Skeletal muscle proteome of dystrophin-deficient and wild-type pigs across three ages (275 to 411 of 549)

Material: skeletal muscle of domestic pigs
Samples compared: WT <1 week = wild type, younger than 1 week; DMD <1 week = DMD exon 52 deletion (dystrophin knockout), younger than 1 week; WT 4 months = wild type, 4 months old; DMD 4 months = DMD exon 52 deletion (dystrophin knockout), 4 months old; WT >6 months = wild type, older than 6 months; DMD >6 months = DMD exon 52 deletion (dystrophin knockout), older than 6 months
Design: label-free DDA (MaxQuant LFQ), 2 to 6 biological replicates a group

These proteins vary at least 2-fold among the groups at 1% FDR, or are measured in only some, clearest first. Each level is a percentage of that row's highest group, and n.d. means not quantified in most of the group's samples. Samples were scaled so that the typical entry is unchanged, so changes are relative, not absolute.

Trans-1,2-dihydrobenzene-1,2-diol dehydrogenase (DHDH): WT <1 week = 51, DMD <1 week = 28, WT 4 months = 87, DMD 4 months = 100, WT >6 months = 65, DMD >6 months = 63; ATP synthase subunit beta, mitochondrial (XP_001929445.4): WT <1 week = 100, DMD <1 week = 51, WT 4 months = 55, DMD 4 months = 52, WT >6 months = 44, DMD >6 months = 32; Sodium/potassium-transporting ATPase subunit alpha-2 (ATP1A2): WT <1 week = 100, DMD <1 week = 70, WT 4 months = 49, DMD 4 months = 60, WT >6 months = 19, DMD >6 months = 20; perilipin-2 isoform X3 (XP_013848978.1): WT <1 week = 100, DMD <1 week = 13, WT 4 months = n.d., DMD 4 months = n.d., WT >6 months = n.d., DMD >6 months = n.d.; myosin light chain 6B (XP_020948514.1): WT <1 week = 50, DMD <1 week = 100, WT 4 months = 15, DMD 4 months = 83, WT >6 months = 19, DMD >6 months = 91; profilin-1 (NP_001231345.1): WT <1 week = 46, DMD <1 week = 100, WT 4 months = 38, DMD 4 months = 67, WT >6 months = 42, DMD >6 months = 67; nascent polypeptide-associated complex subunit alpha isoform X1 (XP_020947462.1): WT <1 week = 100, DMD <1 week = 94, WT 4 months = 48, DMD 4 months = 53, WT >6 months = 32, DMD >6 months = 48; ADP-ribosylation factor 4 (NP_001041537.1): WT <1 week = 39, DMD <1 week = 100, WT 4 months = n.d., DMD 4 months = 27, WT >6 months = n.d., DMD >6 months = 23; lumican precursor (NP_001230268.1): WT <1 week = 19, DMD <1 week = 33, WT 4 months = 22, DMD 4 months = 39, WT >6 months = 23, DMD >6 months = 100; Aldo-keto reductase family 1 member A1 (AKR1A1): WT <1 week = 55, DMD <1 week = 80, WT 4 months = 24, DMD 4 months = 57, WT >6 months = n.d., DMD >6 months = 100; Parkinson disease protein 7 (NP_001072131.1): WT <1 week = 45, DMD <1 week = 36, WT 4 months = 76, DMD 4 months = 61, WT >6 months = 100, DMD >6 months = 77; heterogeneous nuclear ribonucleoprotein Q isoform X3 (XP_020945342.1): WT <1 week = 58, DMD <1 week = 100, WT 4 months = n.d., DMD 4 months = 22, WT >6 months = n.d., DMD >6 months = n.d.; sepiapterin reductase (XP_003125080.1): WT <1 week = 38, DMD <1 week = 39, WT 4 months = 100, DMD 4 months = 62, WT >6 months = 93, DMD >6 months = 80.
dysferlin (XP_013851496.2): WT <1 week = 26, DMD <1 week = 25, WT 4 months = 19, DMD 4 months = 100, WT >6 months = 18, DMD >6 months = 58; serine--tRNA ligase, cytoplasmic (XP_001925705.4): WT <1 week = 100, DMD <1 week = 83, WT 4 months = 78, DMD 4 months = 19, WT >6 months = n.d., DMD >6 months = n.d.; inorganic pyrophosphatase (XP_001925115.3): WT <1 week = 100, DMD <1 week = 100, WT 4 months = n.d., DMD 4 months = 34, WT >6 months = n.d., DMD >6 months = n.d.; calcineurin subunit B type 1 (XP_020943085.1): WT <1 week = 48, DMD <1 week = 30, WT 4 months = 100, DMD 4 months = 88, WT >6 months = 84, DMD >6 months = 80; prohibitin (XP_020922794.1): WT <1 week = 100, DMD <1 week = 89, WT 4 months = 45, DMD 4 months = 51, WT >6 months = 43, DMD >6 months = 28; myosin-6 isoform X2 (XP_020954894.1): WT <1 week = 100, DMD <1 week = 47, WT 4 months = 18, DMD 4 months = 25, WT >6 months = 22, DMD >6 months = 29; proliferation-associated protein 2G4 isoform X1 (XP_013843758.1): WT <1 week = 64, DMD <1 week = 100, WT 4 months = n.d., DMD 4 months = 37, WT >6 months = n.d., DMD >6 months = 29; protein transport protein Sec31A isoform X26 (XP_020957516.1): WT <1 week = 19, DMD <1 week = 100, WT 4 months = n.d., DMD 4 months = n.d., WT >6 months = n.d., DMD >6 months = n.d.; 3-hydroxyacyl-CoA dehydrogenase type-2 isoform X1 (XP_003135175.1): WT <1 week = 100, DMD <1 week = 74, WT 4 months = 71, DMD 4 months = 75, WT >6 months = 25, DMD >6 months = 50; Serine/threonine-protein phosphatase 2A 65 kDa regulatory subunit A alpha isoform (PPP2R1A): WT <1 week = 75, DMD <1 week = 100, WT 4 months = 32, DMD 4 months = 80, WT >6 months = 30, DMD >6 months = 64; complement component 1 Q subcomponent-binding protein, mitochondrial (XP_020923404.1): WT <1 week = 99, DMD <1 week = 100, WT 4 months = n.d., DMD 4 months = 32, WT >6 months = n.d., DMD >6 months = 32; Peptidyl-prolyl cis-trans isomerase A (PPIA): WT <1 week = 59, DMD <1 week = 100, WT 4 months = 51, DMD 4 months = 53, WT >6 months = 30, DMD >6 months = 54; Tubulin alpha-1B chain (TUBA1B): WT <1 week = 62, DMD <1 week = 100, WT 4 months = 30, DMD 4 months = 54, WT >6 months = 32, DMD >6 months = 51.
ceruloplasmin precursor (NP_001254623.2): WT <1 week = 24, DMD <1 week = 19, WT 4 months = 16, DMD 4 months = 60, WT >6 months = n.d., DMD >6 months = 100; tubulin beta-2B chain (NP_001230363.1): WT <1 week = 28, DMD <1 week = 100, WT 4 months = n.d., DMD 4 months = 71, WT >6 months = n.d., DMD >6 months = 38; cathepsin Z precursor (NP_001116576.1): WT <1 week = 21, DMD <1 week = 100, WT 4 months = n.d., DMD 4 months = n.d., WT >6 months = n.d., DMD >6 months = n.d.; very-long-chain 3-oxoacyl-CoA reductase isoform X1 (XP_020938823.1): WT <1 week = 30, DMD <1 week = 27, WT 4 months = 72, DMD 4 months = 66, WT >6 months = 100, DMD >6 months = 59; EH domain-containing protein 2 (XP_013854004.1): WT <1 week = 63, DMD <1 week = 100, WT 4 months = 30, DMD 4 months = 34, WT >6 months = 34, DMD >6 months = 44; PDZ and LIM domain protein 3 (PDLIM3): WT <1 week = 26, DMD <1 week = 47, WT 4 months = 61, DMD 4 months = 72, WT >6 months = 100, DMD >6 months = 99; vacuolar protein sorting-associated protein 35 (XP_020949905.1): WT <1 week = 59, DMD <1 week = 100, WT 4 months = n.d., DMD 4 months = 33, WT >6 months = n.d., DMD >6 months = 32; phosphate carrier protein, mitochondrial (NP_001157984.1): WT <1 week = 100, DMD <1 week = 38, WT 4 months = 50, DMD 4 months = 44, WT >6 months = 41, DMD >6 months = 22; ATP synthase F(0) complex subunit B1, mitochondrial (XP_003355292.1): WT <1 week = 100, DMD <1 week = 33, WT 4 months = 61, DMD 4 months = 61, WT >6 months = 47, DMD >6 months = 27; 14 kDa phosphohistidine phosphatase isoform X8 (XP_020936881.1): WT <1 week = 50, DMD <1 week = 31, WT 4 months = 78, DMD 4 months = 73, WT >6 months = 90, DMD >6 months = 100; laminin subunit alpha-4 (XP_013848215.2): WT <1 week = 64, DMD <1 week = 100, WT 4 months = n.d., DMD 4 months = n.d., WT >6 months = n.d., DMD >6 months = 30; tripartite motif-containing protein 72 (XP_003124542.3): WT <1 week = 50, DMD <1 week = 36, WT 4 months = 81, DMD 4 months = 100, WT >6 months = 91, DMD >6 months = 97; ATP synthase subunit d, mitochondrial (NP_001231613.1): WT <1 week = 100, DMD <1 week = 53, WT 4 months = 60, DMD 4 months = 56, WT >6 months = 52, DMD >6 months = 35.
carnitine O-palmitoyltransferase 2, mitochondrial precursor (NP_001233172.1): WT <1 week = 100, DMD <1 week = 23, WT 4 months = n.d., DMD 4 months = n.d., WT >6 months = n.d., DMD >6 months = n.d.; NADH dehydrogenase (NP_001230725.1): WT <1 week = 100, DMD <1 week = 55, WT 4 months = 81, DMD 4 months = 58, WT >6 months = 52, DMD >6 months = 18; heat shock-related 70 kDa protein 2 (XP_003356782.2): WT <1 week = 22, DMD <1 week = 45, WT 4 months = n.d., DMD 4 months = 49, WT >6 months = n.d., DMD >6 months = 100; Succinyl-CoA:3-ketoacid coenzyme A transferase 1, mitochondrial (OXCT1): WT <1 week = 50, DMD <1 week = 30, WT 4 months = 76, DMD 4 months = 88, WT >6 months = 49, DMD >6 months = 100; ATP synthase subunit gamma, mitochondrial isoform X3 (XP_020920663.1): WT <1 week = 100, DMD <1 week = 43, WT 4 months = 61, DMD 4 months = 50, WT >6 months = 46, DMD >6 months = 35; ATP synthase F(1) complex subunit alpha, mitochondrial (ATP5F1A): WT <1 week = 100, DMD <1 week = 48, WT 4 months = 59, DMD 4 months = 53, WT >6 months = 49, DMD >6 months = 37; RNA-splicing ligase RtcB homolog (RTCB): WT <1 week = 62, DMD <1 week = 100, WT 4 months = 29, DMD 4 months = 49, WT >6 months = n.d., DMD >6 months = 47; mitochondrial 2-oxoglutarate/malate carrier protein isoform X1 (XP_020923425.1): WT <1 week = 100, DMD <1 week = 33, WT 4 months = 46, DMD 4 months = 44, WT >6 months = 39, DMD >6 months = 24; galectin-1 (NP_001001867.1): WT <1 week = 57, DMD <1 week = 72, WT 4 months = 37, DMD 4 months = 84, WT >6 months = 48, DMD >6 months = 100; Large ribosomal subunit protein uL16 (RPL10): WT <1 week = 86, DMD <1 week = 100, WT 4 months = 32, DMD 4 months = 35, WT >6 months = n.d., DMD >6 months = 23; calcium-binding mitochondrial carrier protein Aralar1 isoform X4 (XP_020931181.1): WT <1 week = 100, DMD <1 week = 31, WT 4 months = 68, DMD 4 months = 55, WT >6 months = 78, DMD >6 months = 29; 60S ribosomal protein L10a isoform X1 (XP_020953511.1): WT <1 week = 96, DMD <1 week = 100, WT 4 months = n.d., DMD 4 months = 50, WT >6 months = n.d., DMD >6 months = 32; NADH dehydrogenase (XP_003359029.4): WT <1 week = 100, DMD <1 week = 66, WT 4 months = 44, DMD 4 months = 37, WT >6 months = n.d., DMD >6 months = 30.
Aldo-keto reductase family 1 member B1 (AKR1B1): WT <1 week = 37, DMD <1 week = 54, WT 4 months = 46, DMD 4 months = 100, WT >6 months = 46, DMD >6 months = 81; tubulin beta-4B chain (XP_003122400.2): WT <1 week = 65, DMD <1 week = 100, WT 4 months = 39, DMD 4 months = 68, WT >6 months = 42, DMD >6 months = 70; Heat shock protein HSP 90-alpha (HSP90AA1): WT <1 week = 73, DMD <1 week = 100, WT 4 months = 39, DMD 4 months = 63, WT >6 months = 41, DMD >6 months = 53; ATP-dependent RNA helicase DDX3X (NP_001233132.1): WT <1 week = 49, DMD <1 week = 100, WT 4 months = n.d., DMD 4 months = 23, WT >6 months = n.d., DMD >6 months = 49; 78 kDa glucose-regulated protein isoform X2 (XP_001927830.4): WT <1 week = 54, DMD <1 week = 100, WT 4 months = 37, DMD 4 months = 56, WT >6 months = 36, DMD >6 months = 59; alpha-1-syntrophin (XP_003359993.1): WT <1 week = 100, DMD <1 week = 31, WT 4 months = 74, DMD 4 months = n.d., WT >6 months = 55, DMD >6 months = n.d.; 40S ribosomal protein S14 (XP_020940687.1): WT <1 week = 66, DMD <1 week = 100, WT 4 months = 32, DMD 4 months = 44, WT >6 months = 35, DMD >6 months = 50; synaptic vesicle membrane protein VAT-1 homolog (XP_005657006.1): WT <1 week = 23, DMD <1 week = 100, WT 4 months = n.d., DMD 4 months = 25, WT >6 months = n.d., DMD >6 months = 37; SH3 and cysteine-rich domain-containing protein 3 isoform X1 (XP_020947487.1): WT <1 week = 38, DMD <1 week = 26, WT 4 months = 86, DMD 4 months = n.d., WT >6 months = 100, DMD >6 months = 51; Large ribosomal subunit protein uL3 (RPL3): WT <1 week = 84, DMD <1 week = 100, WT 4 months = n.d., DMD 4 months = 29, WT >6 months = n.d., DMD >6 months = 26; myc box-dependent-interacting protein 1 isoform X1 (XP_020930114.1): WT <1 week = 38, DMD <1 week = 36, WT 4 months = 88, DMD 4 months = 76, WT >6 months = 100, DMD >6 months = 88; Rab GDP dissociation inhibitor beta (GDI2): WT <1 week = 69, DMD <1 week = 100, WT 4 months = 63, DMD 4 months = 72, WT >6 months = 35, DMD >6 months = 77; D-3-phosphoglycerate dehydrogenase (PHGDH): WT <1 week = 33, DMD <1 week = 26, WT 4 months = 100, DMD 4 months = n.d., WT >6 months = n.d., DMD >6 months = n.d..
polyadenylate-binding protein 4 isoform X11 (XP_013854647.1): WT <1 week = 100, DMD <1 week = 92, WT 4 months = 39, DMD 4 months = 64, WT >6 months = n.d., DMD >6 months = 51; prenylcysteine oxidase 1 (XP_003354827.1): WT <1 week = 37, DMD <1 week = 36, WT 4 months = 98, DMD 4 months = 77, WT >6 months = 100, DMD >6 months = 85; L-lactate dehydrogenase B chain (LDHB): WT <1 week = 100, DMD <1 week = 84, WT 4 months = 44, DMD 4 months = 87, WT >6 months = 37, DMD >6 months = 75; aspartate--tRNA ligase, cytoplasmic isoform X1 (XP_003133314.1): WT <1 week = 93, DMD <1 week = 100, WT 4 months = 66, DMD 4 months = 49, WT >6 months = n.d., DMD >6 months = 40; Isocitrate dehydrogenase [NAD] subunit alpha, mitochondrial (IDH3A): WT <1 week = 100, DMD <1 week = 55, WT 4 months = 69, DMD 4 months = 43, WT >6 months = 59, DMD >6 months = 33; synemin (XP_020954007.1): WT <1 week = 36, DMD <1 week = 38, WT 4 months = 73, DMD 4 months = 80, WT >6 months = 94, DMD >6 months = 100; voltage-dependent calcium channel subunit alpha-2/delta-1 isoform X17 (XP_020957888.1): WT <1 week = 48, DMD <1 week = 38, WT 4 months = 90, DMD 4 months = 100, WT >6 months = 70, DMD >6 months = 68; synaptopodin (XP_020940689.1): WT <1 week = 44, DMD <1 week = 29, WT 4 months = 81, DMD 4 months = 59, WT >6 months = 100, DMD >6 months = 69; pyruvate kinase PKM isoform X8 (XP_020954784.1): WT <1 week = 29, DMD <1 week = 100, WT 4 months = n.d., DMD 4 months = 53, WT >6 months = n.d., DMD >6 months = 54; NADH dehydrogenase (XP_005672502.2): WT <1 week = 100, DMD <1 week = 51, WT 4 months = 55, DMD 4 months = 67, WT >6 months = 36, DMD >6 months = 25; NADH dehydrogenase (XP_003133833.1): WT <1 week = 100, DMD <1 week = 49, WT 4 months = 66, DMD 4 months = 52, WT >6 months = 50, DMD >6 months = 30; ADP/ATP translocase 1 (XP_003133393.1): WT <1 week = 100, DMD <1 week = 37, WT 4 months = 66, DMD 4 months = 51, WT >6 months = 66, DMD >6 months = 30; Myosin light polypeptide 6 (MYL6): WT <1 week = 51, DMD <1 week = 100, WT 4 months = 20, DMD 4 months = 55, WT >6 months = 46, DMD >6 months = 76.
cytochrome c oxidase subunit 5A, mitochondrial (XP_005666204.1): WT <1 week = 100, DMD <1 week = 53, WT 4 months = 64, DMD 4 months = 41, WT >6 months = 47, DMD >6 months = 34; NADH dehydrogenase (XP_020938399.1): WT <1 week = 100, DMD <1 week = 55, WT 4 months = 77, DMD 4 months = 67, WT >6 months = n.d., DMD >6 months = 31; calcium/calmodulin-dependent protein kinase type II subunit alpha isoform X5 (XP_003354404.1): WT <1 week = 44, DMD <1 week = 34, WT 4 months = 73, DMD 4 months = 100, WT >6 months = 82, DMD >6 months = n.d.; prohibitin-2 (NP_001230485.1): WT <1 week = 100, DMD <1 week = 79, WT 4 months = 43, DMD 4 months = 52, WT >6 months = 32, DMD >6 months = 34; saposin-B-Val isoform X5 (XP_020927548.1): WT <1 week = 29, DMD <1 week = 100, WT 4 months = n.d., DMD 4 months = 43, WT >6 months = n.d., DMD >6 months = 47; 14-3-3 protein eta (XP_001928111.1): WT <1 week = 74, DMD <1 week = 100, WT 4 months = n.d., DMD 4 months = 39, WT >6 months = n.d., DMD >6 months = 42; protein kinase C and casein kinase substrate in neurons protein 3 (XP_020940888.1): WT <1 week = 63, DMD <1 week = 94, WT 4 months = 29, DMD 4 months = 100, WT >6 months = 34, DMD >6 months = 96; hydroxyacylglutathione hydrolase, mitochondrial isoform X8 (XP_020942490.1): WT <1 week = 42, DMD <1 week = 29, WT 4 months = 82, DMD 4 months = 54, WT >6 months = 100, DMD >6 months = 76; eukaryotic translation initiation factor 4H isoform 2 (NP_001230377.1): WT <1 week = 82, DMD <1 week = 100, WT 4 months = 69, DMD 4 months = 66, WT >6 months = 94, DMD >6 months = 32; ubiquinone biosynthesis protein COQ9, mitochondrial (XP_003355850.1): WT <1 week = 100, DMD <1 week = 35, WT 4 months = 74, DMD 4 months = 51, WT >6 months = 46, DMD >6 months = 31; 2-oxoglutarate dehydrogenase, mitochondrial isoform X3 (XP_020934722.1): WT <1 week = 100, DMD <1 week = 57, WT 4 months = 59, DMD 4 months = 50, WT >6 months = 61, DMD >6 months = 35; protein disulfide-isomerase A6 precursor (NP_001182048.1): WT <1 week = 38, DMD <1 week = 100, WT 4 months = n.d., DMD 4 months = 32, WT >6 months = n.d., DMD >6 months = 37; FH1/FH2 domain-containing protein 1 isoform X2 (XP_020949730.1): WT <1 week = 44, DMD <1 week = 30, WT 4 months = 83, DMD 4 months = 70, WT >6 months = 100, DMD >6 months = 67.
kelch-like protein 40 (XP_013836978.2): WT <1 week = 44, DMD <1 week = 56, WT 4 months = 41, DMD 4 months = 95, WT >6 months = 52, DMD >6 months = 100; voltage-dependent L-type calcium channel subunit beta-1 isoform X4 (XP_013835339.1): WT <1 week = 44, DMD <1 week = 35, WT 4 months = 100, DMD 4 months = 58, WT >6 months = 89, DMD >6 months = 53; nucleosome assembly protein 1-like 1 isoform X1 (XP_005664048.1): WT <1 week = 41, DMD <1 week = 100, WT 4 months = n.d., DMD 4 months = 31, WT >6 months = n.d., DMD >6 months = 37; Creatine kinase B-type (CKB): WT <1 week = 28, DMD <1 week = 67, WT 4 months = n.d., DMD 4 months = 86, WT >6 months = n.d., DMD >6 months = 100; elongation factor 1-alpha 1 isoform X1 (XP_005654459.1): WT <1 week = 79, DMD <1 week = 100, WT 4 months = 41, DMD 4 months = 46, WT >6 months = 40, DMD >6 months = 39; eukaryotic translation initiation factor 4 gamma 1 isoform X17 (XP_020924272.1): WT <1 week = 58, DMD <1 week = 100, WT 4 months = n.d., DMD 4 months = n.d., WT >6 months = 34, DMD >6 months = 29; coronin-6 (XP_020923176.1): WT <1 week = 34, DMD <1 week = 34, WT 4 months = n.d., DMD 4 months = 66, WT >6 months = 100, DMD >6 months = 65; myosin-3 (XP_013836784.2): WT <1 week = 24, DMD <1 week = 100, WT 4 months = 57, DMD 4 months = 71, WT >6 months = 61, DMD >6 months = 45; Cytosol aminopeptidase (LAP3): WT <1 week = 100, DMD <1 week = 90, WT 4 months = 70, DMD 4 months = 99, WT >6 months = 25, DMD >6 months = 89; MICOS complex subunit MIC60 isoform X5 (XP_020942944.1): WT <1 week = 100, DMD <1 week = 55, WT 4 months = 54, DMD 4 months = 55, WT >6 months = 41, DMD >6 months = 32; Large ribosomal subunit protein eL22 (RPL22): WT <1 week = 100, DMD <1 week = 77, WT 4 months = 45, DMD 4 months = 53, WT >6 months = 32, DMD >6 months = 49; 26S proteasome non-ATPase regulatory subunit 3 (XP_003131544.1): WT <1 week = 71, DMD <1 week = 100, WT 4 months = n.d., DMD 4 months = n.d., WT >6 months = n.d., DMD >6 months = 34; ATP synthase peripheral stalk subunit OSCP, mitochondrial (ATP5PO): WT <1 week = 100, DMD <1 week = 52, WT 4 months = 63, DMD 4 months = 56, WT >6 months = 51, DMD >6 months = 36.
Serine/arginine-rich splicing factor 2 (SRSF2): WT <1 week = 64, DMD <1 week = 100, WT 4 months = n.d., DMD 4 months = 32, WT >6 months = n.d., DMD >6 months = n.d.; Large ribosomal subunit protein P1 (RPLP1): WT <1 week = 100, DMD <1 week = 100, WT 4 months = 36, DMD 4 months = 64, WT >6 months = 33, DMD >6 months = 67; septin-9 (XP_005653913.2): WT <1 week = 23, DMD <1 week = 100, WT 4 months = n.d., DMD 4 months = n.d., WT >6 months = n.d., DMD >6 months = n.d.; elongation factor 1-delta isoform X2 (XP_020946118.1): WT <1 week = 99, DMD <1 week = 100, WT 4 months = 51, DMD 4 months = 59, WT >6 months = 45, DMD >6 months = 59; cullin-5 isoform X1 (XP_005667355.1): WT <1 week = 67, DMD <1 week = 40, WT 4 months = 100, DMD 4 months = 86, WT >6 months = n.d., DMD >6 months = n.d.; hydroxysteroid dehydrogenase-like protein 2 (NP_001183950.1): WT <1 week = 100, DMD <1 week = 35, WT 4 months = n.d., DMD 4 months = n.d., WT >6 months = n.d., DMD >6 months = n.d.; ES1 protein homolog, mitochondrial (XP_003359054.1): WT <1 week = 100, DMD <1 week = 54, WT 4 months = 62, DMD 4 months = 47, WT >6 months = 43, DMD >6 months = 33; Cytochrome c oxidase subunit 2 (MT-CO2): WT <1 week = 100, DMD <1 week = 37, WT 4 months = 49, DMD 4 months = 48, WT >6 months = 36, DMD >6 months = 28; guanidinoacetate N-methyltransferase isoform X9 (XP_003354023.1): WT <1 week = 29, DMD <1 week = n.d., WT 4 months = 88, DMD 4 months = 65, WT >6 months = 100, DMD >6 months = 51; transketolase (NP_001106151.1): WT <1 week = 24, DMD <1 week = 100, WT 4 months = n.d., DMD 4 months = 37, WT >6 months = n.d., DMD >6 months = 96; 26S protease regulatory subunit 6B (XP_020950042.1): WT <1 week = 83, DMD <1 week = 100, WT 4 months = 44, DMD 4 months = 36, WT >6 months = 48, DMD >6 months = 41; Endoplasmin (HSP90B1): WT <1 week = 53, DMD <1 week = 100, WT 4 months = n.d., DMD 4 months = 40, WT >6 months = n.d., DMD >6 months = 34; smoothelin-like protein 1 (XP_020938694.1): WT <1 week = 47, DMD <1 week = 24, WT 4 months = 62, DMD 4 months = 66, WT >6 months = 89, DMD >6 months = 100.
dystrophin isoform X3 (XP_020935204.1): WT <1 week = 100, DMD <1 week = n.d., WT 4 months = 68, DMD 4 months = n.d., WT >6 months = 28, DMD >6 months = n.d.; isocitrate dehydrogenase (NP_001038040.1): WT <1 week = 100, DMD <1 week = 56, WT 4 months = 52, DMD 4 months = 29, WT >6 months = 48, DMD >6 months = 27; nucleoside diphosphate kinase A isoform X1 (XP_005668988.1): WT <1 week = 56, DMD <1 week = 100, WT 4 months = 35, DMD 4 months = 59, WT >6 months = 34, DMD >6 months = 62; tropomodulin-1 (XP_020922018.1): WT <1 week = 50, DMD <1 week = 41, WT 4 months = 100, DMD 4 months = 65, WT >6 months = 87, DMD >6 months = 60; septin-7 isoform X5 (XP_005657832.1): WT <1 week = 54, DMD <1 week = 100, WT 4 months = n.d., DMD 4 months = 34, WT >6 months = n.d., DMD >6 months = 36; protein NipSnap homolog 2 (XP_020942022.1): WT <1 week = 100, DMD <1 week = 53, WT 4 months = 64, DMD 4 months = 50, WT >6 months = 69, DMD >6 months = 36; isocitrate dehydrogenase (XP_003135546.1): WT <1 week = 100, DMD <1 week = 47, WT 4 months = 47, DMD 4 months = 30, WT >6 months = 46, DMD >6 months = n.d.; serpin A3-5 (XP_013833856.2): WT <1 week = 48, DMD <1 week = 91, WT 4 months = 27, DMD 4 months = 52, WT >6 months = 24, DMD >6 months = 100; cytochrome c oxidase subunit 6B1 isoform X1 (XP_005664555.1): WT <1 week = 100, DMD <1 week = 66, WT 4 months = 65, DMD 4 months = 48, WT >6 months = 45, DMD >6 months = 37; myosin-8 isoform X1 (XP_020921928.1): WT <1 week = 63, DMD <1 week = 89, WT 4 months = 37, DMD 4 months = 100, WT >6 months = 25, DMD >6 months = 55; malate dehydrogenase, mitochondrial (NP_001231082.1): WT <1 week = 100, DMD <1 week = 53, WT 4 months = 67, DMD 4 months = 55, WT >6 months = 54, DMD >6 months = 39; Succinate dehydrogenase [ubiquinone] flavoprotein subunit, mitochondrial (SDHA): WT <1 week = 100, DMD <1 week = 60, WT 4 months = 71, DMD 4 months = 45, WT >6 months = 60, DMD >6 months = 41; ubiquitin carboxyl-terminal hydrolase isozyme L3 isoform X1 (XP_020920826.1): WT <1 week = 35, DMD <1 week = 44, WT 4 months = 70, DMD 4 months = 61, WT >6 months = 79, DMD >6 months = 100.
10 kDa heat shock protein, mitochondrial (NP_999472.1): WT <1 week = 100, DMD <1 week = 84, WT 4 months = 38, DMD 4 months = 54, WT >6 months = 46, DMD >6 months = 44; coatomer subunit epsilon (XP_003123584.1): WT <1 week = 35, DMD <1 week = 100, WT 4 months = n.d., DMD 4 months = n.d., WT >6 months = n.d., DMD >6 months = n.d.; Alpha-crystallin B chain (CRYAB): WT <1 week = 54, DMD <1 week = 100, WT 4 months = 34, DMD 4 months = 66, WT >6 months = 49, DMD >6 months = 68; cytochrome b-c1 complex subunit Rieske, mitochondrial (XP_003127050.1): WT <1 week = 100, DMD <1 week = 65, WT 4 months = 81, DMD 4 months = 64, WT >6 months = 67, DMD >6 months = 31; protein disulfide-isomerase A4 precursor (NP_001254763.1): WT <1 week = 59, DMD <1 week = 100, WT 4 months = n.d., DMD 4 months = 50, WT >6 months = n.d., DMD >6 months = 44; phosphoglycerate mutase 1 (XP_003483583.1): WT <1 week = 37, DMD <1 week = 100, WT 4 months = n.d., DMD 4 months = 58, WT >6 months = n.d., DMD >6 months = 66; NADH dehydrogenase (XP_005663224.1): WT <1 week = 100, DMD <1 week = 56, WT 4 months = 52, DMD 4 months = 34, WT >6 months = 38, DMD >6 months = 25.